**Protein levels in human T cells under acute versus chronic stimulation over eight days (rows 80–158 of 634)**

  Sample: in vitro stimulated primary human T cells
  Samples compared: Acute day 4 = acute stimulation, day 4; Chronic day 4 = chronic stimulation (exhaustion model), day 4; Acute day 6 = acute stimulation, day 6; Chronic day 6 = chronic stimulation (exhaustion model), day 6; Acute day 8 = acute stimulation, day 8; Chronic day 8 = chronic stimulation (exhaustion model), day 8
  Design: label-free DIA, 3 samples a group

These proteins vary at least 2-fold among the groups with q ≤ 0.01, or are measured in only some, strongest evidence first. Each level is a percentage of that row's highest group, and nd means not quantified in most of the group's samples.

| Gene | Acute day 4 | Chronic day 4 | Acute day 6 | Chronic day 6 | Acute day 8 | Chronic day 8 |
| --- | --- | --- | --- | --- | --- | --- |
| CBFB | 50 | 26 | 67 | 21 | 100 | 25 |
| CTSS | 29 | 16 | 66 | 17 | 100 | 32 |
| DDX21 | 67 | 85 | 32 | 100 | 20 | 70 |
| HLA-DPB1 | 5 | 10 | 51 | 23 | 100 | 12 |
| CASP1 | 49 | 26 | 58 | 20 | 100 | 16 |
| ICAM1 | 49 | 100 | 16 | 70 | 18 | 95 |
| SERPINH1 | 44 | 52 | 23 | 70 | 15 | 100 |
| CDC25B | 12 | 9 | 68 | 17 | 100 | 13 |
| ZBTB32 | 30 | 100 | 10 | 70 | 7 | 38 |
| RASGRP2 | 24 | 15 | 53 | 11 | 100 | 19 |
| SYNE3 | 21 | 19 | 34 | 25 | 100 | 35 |
| NIBAN2 | 19 | 19 | 46 | 22 | 100 | 36 |
| LNPEP | 28 | 23 | 62 | 21 | 100 | 20 |
| YRDC | 65 | 79 | 17 | 100 | 23 | 71 |
| CD84 | 15 | 8 | 100 | 14 | 77 | 16 |
| ITGAL | 44 | 25 | 93 | 29 | 100 | 31 |
| STK10 | 34 | 27 | 56 | 26 | 100 | 27 |
| RFTN1 | 45 | 63 | 21 | 100 | 15 | 83 |
| TBC1D10C | 37 | 23 | 94 | 27 | 100 | 31 |
| FGD3 | 39 | 26 | 65 | 22 | 100 | 25 |
| LCK | 40 | 30 | 87 | 32 | 100 | 32 |
| WDR12 | 70 | 92 | 37 | 100 | 17 | 79 |
| MCAM | 31 | 46 | 17 | 72 | 7 | 100 |
| EPB41 | 41 | 36 | 66 | 28 | 100 | 23 |
| SLC25A32 | 47 | 85 | 18 | 100 | 17 | 94 |
| GBP5 | 40 | 20 | 63 | 20 | 100 | 18 |
| MVP | 25 | 24 | 66 | 32 | 100 | 39 |
| ADA | 41 | 21 | 100 | 29 | 95 | 19 |
| CD3G | 49 | 15 | 66 | 12 | 100 | 15 |
| S100A4 | 12 | 10 | 46 | 26 | 100 | 27 |
| GIMAP1 | 35 | 37 | 61 | 12 | 100 | 13 |
| KCNA3 | 18 | 7 | 53 | 15 | 100 | 14 |
| MBOAT7 | 33 | 46 | 42 | 75 | 22 | 100 |
| GIMAP4 | 38 | 32 | 89 | 16 | 100 | 8 |
| DOK2 | 24 | 22 | 54 | 24 | 100 | 30 |
| CASP2 | 26 | 15 | 100 | 18 | 74 | 27 |
| NNT | 32 | 28 | 78 | 32 | 100 | 43 |
| GRAP2 | 51 | 32 | 69 | 28 | 100 | 26 |
| HSP90AA2P | 41 | 54 | 41 | 100 | 7 | 24 |
| ESYT1 | 36 | 34 | 69 | 32 | 100 | 40 |
| INPP4A | 21 | 17 | 46 | 24 | 100 | 20 |
| RASA3 | 39 | 29 | 45 | 13 | 100 | 11 |
| IQGAP2 | 39 | 29 | 66 | 30 | 100 | 26 |
| TNIK | 16 | 16 | 95 | 13 | 100 | 12 |
| CD74 | 20 | 17 | 55 | 27 | 100 | 47 |
| BPGM | 100 | 35 | 34 | 67 | 8 | 91 |
| FAM3C | 18 | 38 | 20 | 54 | 23 | 100 |
| MAP4K1 | 45 | 26 | 72 | 30 | 100 | 19 |
| PES1 | 96 | 100 | 38 | 77 | 24 | 77 |
| PRKACB | 38 | 21 | 70 | 13 | 100 | 16 |
| NDRG1 | 29 | 17 | 100 | 11 | 93 | 21 |
| LMNB1 | 39 | 25 | 73 | 22 | 100 | 32 |
| GPT2 | 42 | 51 | 32 | 100 | 13 | 87 |
| RNF213 | 46 | 30 | 90 | 35 | 100 | 31 |
| ANXA4 | 22 | 19 | 54 | 27 | 100 | 41 |
| NUCB2 | 24 | 11 | 100 | 20 | 40 | 15 |
| PTP4A2 | 30 | 21 | 100 | 17 | 75 | 29 |
| BOP1 | 73 | 98 | 54 | 100 | 22 | 68 |
| FLNB | 37 | 38 | 68 | 36 | 100 | 31 |
| GNL3 | 81 | 95 | 28 | 100 | 22 | 86 |
| BAZ1A | 53 | 100 | 22 | 65 | 24 | 88 |
| SLC1A4 | 31 | 17 | 100 | 29 | 75 | 22 |
| MYO18A | 35 | 24 | 100 | 35 | 93 | 35 |
| CTSD | 19 | 21 | 61 | 23 | 100 | 44 |
| LGALS3BP | 37 | 17 | 100 | 22 | 94 | 33 |
| ITGB7 | 20 | 11 | 56 | 18 | 100 | 40 |
| ITGB2 | 42 | 30 | 75 | 33 | 100 | 47 |
| EVL | 32 | 23 | 73 | 22 | 100 | 29 |
| CAPN1 | 27 | 26 | 73 | 31 | 100 | 35 |
| SCAMP2 | 31 | 25 | 74 | 32 | 100 | 46 |
| STAT1 | 66 | 34 | 100 | 32 | 97 | 38 |
| ARHGDIB | 41 | 31 | 83 | 32 | 100 | 33 |
| JUNB | 48 | 100 | 17 | 87 | 26 | 92 |
| FMNL1 | 30 | 26 | 64 | 25 | 100 | 32 |
| ABITRAM | 43 | 100 | 27 | 59 | 13 | 78 |
| AGAP2 | 32 | 25 | 69 | 32 | 100 | 27 |
| BAX | 32 | 30 | 53 | 23 | 100 | 36 |
| ICAM2 | 18 | 28 | 100 | 20 | 92 | 19 |
| ATP2A3 | 30 | 30 | 63 | 31 | 100 | 32 |